Proteome of human JeKo-1 lymphoma cells with CRISPR activation of RNF19B, cultured with or without CD19 CAR-T cells (rows 1–205 of 411)

JeKo-1 is a mantle cell lymphoma line that expresses CD19. Here it carries a CRISPR activation system, with either a guide that switches on the endogenous RNF19B gene or a non-targeting control guide. Each line was sampled either alone or after 3 days of co-culture with CTL019, an anti-CD19 CAR-T product. RNF19B is an E3 ubiquitin ligase that the study proposes destabilises the interferon-γ receptor subunit IFNGR1, which would dampen the tumour cells' response to interferon-γ released by attacking T cells.

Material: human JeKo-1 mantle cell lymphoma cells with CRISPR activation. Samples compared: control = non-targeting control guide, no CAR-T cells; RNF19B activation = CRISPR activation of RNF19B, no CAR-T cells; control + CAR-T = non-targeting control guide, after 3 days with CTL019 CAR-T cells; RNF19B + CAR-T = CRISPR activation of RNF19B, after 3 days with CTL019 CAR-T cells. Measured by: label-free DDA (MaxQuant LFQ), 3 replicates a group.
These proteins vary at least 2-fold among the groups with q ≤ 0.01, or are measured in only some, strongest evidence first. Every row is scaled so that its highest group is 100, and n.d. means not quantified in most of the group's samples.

Gene	Accession	Name	control	RNF19B activation	control + CAR-T	RNF19B + CAR-T
GBP1	P32455	Guanylate-binding protein 1	<1	<1	100	21
NCF2	P19878	Neutrophil cytosol factor 2	2	<1	100	91
STAT1	P42224	Signal transducer and activator of transcription 1-alpha/beta	11	5	100	73
IFIT1	P09914	Antiviral innate immune response effector IFIT1	92	3	34	100
IRF7	Q92985	Interferon regulatory factor 7	21	3	100	89
C4A	P0C0L4	Complement C4-A	3	1	100	7
USP18	Q9UMW8	Ubl carboxyl-terminal hydrolase 18	24	3	76	100
UHRF1	Q96T88	E3 ubiquitin-protein ligase UHRF1	92	100	6	4
WARS1	P23381	Tryptophan--tRNA ligase, cytoplasmic	14	12	100	55
MVP	Q14764	Major vault protein	7	12	100	89
MYO1E	Q12965	Unconventional myosin-Ie	100	2	100	6
TAP1	Q03518	Antigen peptide transporter 1	6	3	100	30
MX1	P20591	Interferon-induced GTP-binding protein Mx1	46	16	59	100
PNMA2	Q9UL42	Paraneoplastic antigen Ma2	63	100	9	13
RRM1	P23921	Ribonucleoside-diphosphate reductase large subunit	85	100	10	15
TYMP	P19971	Thymidine phosphorylase	6	4	65	100
SLFN5	Q08AF3	Schlafen family member 5	23	9	91	100
FBXO6	Q9NRD1	F-box only protein 6	13	5	100	65
EPSTI1	Q96J88	Epithelial-stromal interaction protein 1	74	8	100	79
ICAM1	P05362	Intercellular adhesion molecule 1	31	14	100	72
NCF1/NCF1B/NCF1C	P14598	Neutrophil cytosol factor 1	10	16	100	58
CD72	P21854	B-cell differentiation antigen CD72	72	100	13	13
DTX1	Q86Y01	E3 ubiquitin-protein ligase DTX1	62	100	8	7
CD38	P28907	ADP-ribosyl cyclase/cyclic ADP-ribose hydrolase 1	9	6	100	33
H2AC6	Q93077	Histone H2A type 1-C	100	64	3	15
TYMS	P04818	Thymidylate synthase	72	100	14	6
ISG20	Q96AZ6	Interferon-stimulated gene 20 kDa protein	25	12	100	88
IFIT5	Q13325	Interferon-induced protein with tetratricopeptide repeats 5	39	9	100	91
CMPK2	Q5EBM0	UMP-CMP kinase 2, mitochondrial	9	n.d.	53	100
JUNB	P17275	Transcription factor JunB	29	13	100	60
IFIH1	Q9BYX4	Interferon-induced helicase C domain-containing protein 1	69	13	88	100
PARP14	Q460N5	Protein mono-ADP-ribosyltransferase PARP14	34	18	100	67
OAS2	P29728	2'-5'-oligoadenylate synthase 2	41	23	93	100
SQSTM1	Q13501	Sequestosome-1	37	22	84	100
TAP2	Q03519	Antigen peptide transporter 2	16	7	100	45
PDCD4	Q53EL6	Programmed cell death protein 4	86	100	24	36
RNF213	Q63HN8	E3 ubiquitin-protein ligase RNF213	34	29	100	95
WDFY1	Q8IWB7	WD repeat and FYVE domain-containing protein 1	30	27	100	91
CD22	P20273	B-cell receptor CD22	15	20	10	100
CD79B	P40259	B-cell antigen receptor complex-associated protein beta chain	87	100	19	18
INSR	P06213	Insulin receptor	47	100	13	5
B3GAT3	O94766	Galactosylgalactosylxylosylprotein 3-beta-glucuronosyltransferase 3	100	34	16	6
SLC16A3	O15427	Monocarboxylate transporter 4	19	24	100	93
NT5C3A	Q9H0P0	Cytosolic 5'-nucleotidase 3A	38	27	97	100
SERF2	P84101	Small EDRK-rich factor 2	100	57	20	12
UBE2L6	O14933	Ubiquitin/ISG15-conjugating enzyme E2 L6	29	22	100	88
TK1	P04183	Thymidine kinase, cytosolic	86	100	18	17
TCF3	P15923	Transcription factor E2-alpha	87	100	21	22
SETD7	Q8WTS6	Histone-lysine N-methyltransferase SETD7	14	22	69	100
CAMKK2	Q96RR4	Calcium/calmodulin-dependent protein kinase kinase 2	11	37	11	100
TAPBP	O15533	Tapasin	20	16	100	44
APOL2	Q9BQE5	Apolipoprotein L2	n.d.	n.d.	100	16
FAR1	Q8WVX9	Fatty acyl-CoA reductase 1	100	83	23	23
LACTB	P83111	Serine beta-lactamase-like protein LACTB, mitochondrial	18	25	100	65
ZFYVE16	Q7Z3T8	Zinc finger FYVE domain-containing protein 16	21	15	100	99
CD99	P14209	CD99 antigen	73	100	23	28
TDRD7	Q8NHU6	Tudor domain-containing protein 7	55	100	18	15
RBM47	A0AV96	RNA-binding protein 47	n.d.	13	42	100
OASL	Q15646	2'-5'-oligoadenylate synthase-like protein	20	n.d.	100	95
IRF9	Q00978	Interferon regulatory factor 9	43	22	100	97
CXCR4	P61073	C-X-C chemokine receptor type 4	50	100	n.d.	7
CHEK1	O14757	Serine/threonine-protein kinase Chk1	100	99	18	26
OAS3	Q9Y6K5	2'-5'-oligoadenylate synthase 3	16	n.d.	100	87
NFKB2	Q00653	Nuclear factor NF-kappa-B p100 subunit	54	34	100	84
IFI35	P80217	Interferon-induced 35 kDa protein	43	35	95	100
PPP1R13L	Q8WUF5	RelA-associated inhibitor	71	100	42	18
CYB5R2	Q6BCY4	NADH-cytochrome b5 reductase 2	35	28	95	100
HACD2	Q6Y1H2	Very-long-chain (3R)-3-hydroxyacyl-CoA dehydratase 2	100	6	28	6
TCF25	Q9BQ70	Ribosome quality control complex subunit TCF25	97	100	28	32
LGALS9	O00182	Galectin-9	21	23	94	100
TRIP6	Q15654	Thyroid receptor-interacting protein 6	n.d.	16	45	100
OAS1	P00973	2'-5'-oligoadenylate synthase 1	55	28	85	100
KIF3B	O15066	Kinesin-like protein KIF3B	100	26	29	6
ISG15	P05161	Ubiquitin-like protein ISG15	51	31	92	100
TLR7	Q9NYK1	Toll-like receptor 7	56	18	89	100
PARP4	Q9UKK3	Protein mono-ADP-ribosyltransferase PARP4	17	15	81	100
HLA-A	P04439	HLA class I histocompatibility antigen, A alpha chain	39	35	100	81
NAMPT	P43490	Nicotinamide phosphoribosyltransferase	44	38	100	90
PIK3AP1	Q6ZUJ8	Phosphoinositide 3-kinase adapter protein 1	88	100	29	40
NAB2	Q15742	NGFI-A-binding protein 2	17	13	70	100
CSRP2	Q16527	Cysteine and glycine-rich protein 2	79	100	30	51
CD79A	P11912	B-cell antigen receptor complex-associated protein alpha chain	100	87	23	28
RCN1	Q15293	Reticulocalbin-1	46	20	93	100
YRDC	Q86U90	Threonylcarbamoyl-AMP synthase	40	31	88	100
TMEM63B	Q5T3F8	Mechanosensitive cation channel TMEM63B	100	10	89	36
LAP3	P28838	Cytosol aminopeptidase	37	36	100	89
CD48	P09326	CD48 antigen	45	33	75	100
GBP2	P32456	Guanylate-binding protein 2	n.d.	n.d.	100	12
SNX8	Q9Y5X2	Sorting nexin-8	45	25	100	97
APBB1IP	Q7Z5R6	Amyloid beta A4 precursor protein-binding family B member 1-interacting protein	81	100	36	48
P4HA1	P13674	Prolyl 4-hydroxylase subunit alpha-1	26	26	100	85
SDCBP	O00560	Syntenin-1	39	30	77	100
KBTBD8	Q8NFY9	Kelch repeat and BTB domain-containing protein 8	n.d.	20	92	100
ASF1B	Q9NVP2	Histone chaperone ASF1B	89	100	29	27
NIBAN1	Q9BZQ8	Protein Niban 1	36	24	100	61
POU2AF1	Q16633	POU domain class 2-associating factor 1	69	100	27	45
BAIAP2	Q9UQB8	BAR/IMD domain-containing adapter protein 2	24	35	48	100
IL4I1	Q96RQ9	L-amino-acid oxidase	n.d.	n.d.	100	35
DHX58	Q96C10	ATP-dependent RNA helicase DHX58	27	32	71	100
BAG3	O95817	BAG family molecular chaperone regulator 3	21	40	73	100
ACSL5	Q9ULC5	Long-chain-fatty-acid--CoA ligase 5	35	18	100	59
CCNB1	P14635	G2/mitotic-specific cyclin-B1	100	82	33	31
EIF2AK2	P19525	Interferon-induced, double-stranded RNA-activated protein kinase	54	41	100	99
SP140	Q13342	Nuclear body protein SP140	22	22	100	90
CEP72	Q9P209	Centrosomal protein of 72 kDa	55	100	32	21
CD44	P16070	CD44 antigen	43	33	86	100
FAM32A	Q9Y421	Protein FAM32A	100	36	33	18
RIGI	O95786	Antiviral innate immune response receptor RIG-I	32	27	91	100
NMI	Q13287	N-myc-interactor	45	41	92	100
UBE2T	Q9NPD8	Ubiquitin-conjugating enzyme E2 T	73	100	21	34
HSPA5	P11021	Endoplasmic reticulum chaperone BiP	51	42	90	100
RALGPS2	Q86X27	Ras-specific guanine nucleotide-releasing factor RalGPS2	87	100	30	40
ALG2	Q9H553	Alpha-1,3/1,6-mannosyltransferase ALG2	49	41	100	81
CD74	P04233	HLA class II histocompatibility antigen gamma chain	100	69	56	30
TLR9	Q9NR96	Toll-like receptor 9	100	48	36	18
SQOR	Q9Y6N5	Sulfide:quinone oxidoreductase, mitochondrial	32	43	100	83
SAP30	O75446	Histone deacetylase complex subunit SAP30	100	83	45	21
GGACT	Q9BVM4	Gamma-glutamylaminecyclotransferase	30	100	24	53
HK2	P52789	Hexokinase-2	56	45	100	92
OCIAD2	Q56VL3	OCIA domain-containing protein 2	100	86	41	25
RFTN1	Q14699	Raftlin	71	32	100	86
CAB39L	Q9H9S4	Calcium-binding protein 39-like	71	100	36	65
HJURP	Q8NCD3	Holliday junction recognition protein	67	100	31	21
NUSAP1	Q9BXS6	Nucleolar and spindle-associated protein 1	100	66	39	20
FADS2	O95864	Acyl-CoA 6-desaturase	100	44	26	25
CBFA2T3	O75081	Protein CBFA2T3	80	100	42	21
PSMB10	P40306	Proteasome subunit beta type-10	43	38	100	85
NCOA3	Q9Y6Q9	Nuclear receptor coactivator 3	100	77	59	16
MIS18A	Q9NYP9	Protein Mis18-alpha	85	100	35	47
VPS13A	Q96RL7	Intermembrane lipid transfer protein VPS13A	33	18	100	86
LDB3	O75112	LIM domain-binding protein 3	69	100	28	56
KLHL14	Q9P2G3	Kelch-like protein 14	94	100	18	40
KIFC1	Q9BW19	Kinesin-like protein KIFC1	86	100	28	29
FCHO1	O14526	F-BAR domain only protein 1	78	100	31	42
HLTF	Q14527	Helicase-like transcription factor	78	100	37	25
PDLIM5	Q96HC4	PDZ and LIM domain protein 5	31	36	75	100
PNPLA2	Q96AD5	Patatin-like phospholipase domain-containing protein 2	34	33	100	61
GTPBP2	Q9BX10	GTP-binding protein 2	35	33	100	89
ARHGAP25	P42331	Rho GTPase-activating protein 25	48	39	100	92
APOBEC3G	Q9HC16	DNA dC->dU-editing enzyme APOBEC-3G	43	34	100	61
TMA7B/TMA7	A0A024R1R8	Translation machinery-associated protein 7B	100	47	30	17
ZNF706	Q9Y5V0	Zinc finger protein 706	99	100	33	52
RAB8B	Q92930	Ras-related protein Rab-8B	43	25	100	63
ICAM2	P13598	Intercellular adhesion molecule 2	71	100	30	40
ACSL1	P33121	Long-chain-fatty-acid--CoA ligase 1	49	40	100	92
SIT1	Q9Y3P8	Signaling threshold-regulating transmembrane adapter 1	75	100	39	42
ALOX5	P09917	Polyunsaturated fatty acid 5-lipoxygenase	64	100	43	59
GNG5	P63218	Guanine nucleotide-binding protein G(I)/G(S)/G(O) subunit gamma-5	100	66	55	34
DNAJC1	Q96KC8	DnaJ homolog subfamily C member 1	36	18	100	42
PDCL	Q13371	Phosducin-like protein	100	74	43	22
SLC1A4	P43007	Neutral amino acid transporter A	100	58	44	34
SLC38A1	Q9H2H9	Sodium-coupled neutral amino acid symporter 1	100	38	28	27
FAIM	Q9NVQ4	Fas apoptotic inhibitory molecule 1	74	100	34	53
MRPS18A	Q9NVS2	Large ribosomal subunit protein mL66	100	70	45	28
ZBTB11	O95625	Zinc finger and BTB domain-containing protein 11	100	29	20	29
ALDOC	P09972	Fructose-bisphosphate aldolase C	48	49	100	98
IGHD	P01880	Immunoglobulin heavy constant delta	99	100	44	35
EHD4	Q9H223	EH domain-containing protein 4	48	41	100	97
EIF4EBP2	Q13542	Eukaryotic translation initiation factor 4E-binding protein 2	97	100	33	63
PML	P29590	Protein PML	51	45	100	84
WEE1	P30291	Wee1-like protein kinase	100	89	30	33
TRIB3	Q96RU7	Tribbles homolog 3	55	32	100	87
XRN1	Q8IZH2	5'-3' exoribonuclease 1	44	26	100	64
ARMCX3	Q9UH62	Armadillo repeat-containing X-linked protein 3	45	43	100	83
HELZ2	Q9BYK8	3'-5' exoribonuclease HELZ2	23	20	72	100
TRIM21	P19474	E3 ubiquitin-protein ligase TRIM21	50	46	90	100
ARL14EP	Q8N8R7	ARL14 effector protein	100	91	45	34
ERAP2	Q6P179	Endoplasmic reticulum aminopeptidase 2	47	45	100	80
CISD2	Q8N5K1	CDGSH iron-sulfur domain-containing protein 2	47	29	100	51
CTSH	P09668	Pro-cathepsin H	100	31	28	20
PSMB9	P28065	Proteasome subunit beta type-9	39	48	100	89
BLVRA	P53004	Biliverdin reductase A	41	38	100	71
SP4	Q02446	Transcription factor Sp4	100	46	44	21
HLA-C	P10321	HLA class I histocompatibility antigen, C alpha chain	53	39	100	66
TUBB3	Q13509	Tubulin beta-3 chain	60	100	29	56
RIPOR2	Q9Y4F9	Rho family-interacting cell polarization regulator 2	80	100	41	37
GSN	P06396	Gelsolin	53	42	100	64
SEC24D	O94855	Protein transport protein Sec24D	53	47	99	100
HIP1	O00291	Huntingtin-interacting protein 1	72	100	33	58
HEXB	P07686	Beta-hexosaminidase subunit beta	39	52	48	100
AURKB	Q96GD4	Aurora kinase B	90	100	43	45
PLOD3	O60568	Multifunctional procollagen lysine hydroxylase and glycosyltransferase LH3	35	33	100	71
CCNA2	P20248	Cyclin-A2	100	45	24	32
RASSF6	Q6ZTQ3	Ras association domain-containing protein 6	80	100	31	35
NUF2	Q9BZD4	Kinetochore protein Nuf2	90	100	41	39
ING4	Q9UNL4	Inhibitor of growth protein 4	100	68	n.d.	25
EIF4G2	P78344	Eukaryotic translation initiation factor 4 gamma 2	56	49	100	88
CENPM	Q9NSP4	Centromere protein M	82	100	45	37
KDM3A	Q9Y4C1	Lysine-specific demethylase 3A	29	53	100	95
COX7C	P15954	Cytochrome c oxidase subunit 7C, mitochondrial	100	64	70	21
EBF1/EBF3	Q9UH73	Transcription factor COE1	89	100	25	37
IRF5	Q13568	Interferon regulatory factor 5	33	38	89	100
RCSD1	Q6JBY9	CapZ-interacting protein	97	100	45	50
ZHX2	Q9Y6X8	Zinc fingers and homeoboxes protein 2	95	100	44	45
AHNAK	Q09666	Neuroblast differentiation-associated protein AHNAK	44	50	91	100
ARFGAP3	Q9NP61	ADP-ribosylation factor GTPase-activating protein 3	48	40	100	94
GOLGA5	Q8TBA6	Golgin subfamily A member 5	32	31	100	94
CD40	P25942	Tumor necrosis factor receptor superfamily member 5	67	40	97	100
RIPOR1	Q6ZS17	Rho family-interacting cell polarization regulator 1	100	82	36	34
SP100	P23497	Nuclear autoantigen Sp-100	35	36	98	100
PDIA2	Q13087	Protein disulfide-isomerase A2	41	47	100	93
CASTOR2	A6NHX0	Cytosolic arginine sensor for mTORC1 subunit 2	92	100	30	37
VRK2	Q86Y07	Serine/threonine-protein kinase VRK2	56	30	100	77
IFI44	Q8TCB0	Interferon-induced protein 44	n.d.	n.d.	35	100
MRPL30	Q8TCC3	Large ribosomal subunit protein uL30m	100	60	50	23

Interferon-γ-inducible proteins such as GBP1, STAT1, TAP1, WARS1 and ICAM1 peak in control cells after CAR-T exposure and reach lower levels when RNF19B is activated. Proteins tied to DNA replication and nucleotide synthesis, namely UHRF1, RRM1 and TYMS, drop after co-culture in both lines. The co-cultured samples may contain some residual T-cell material.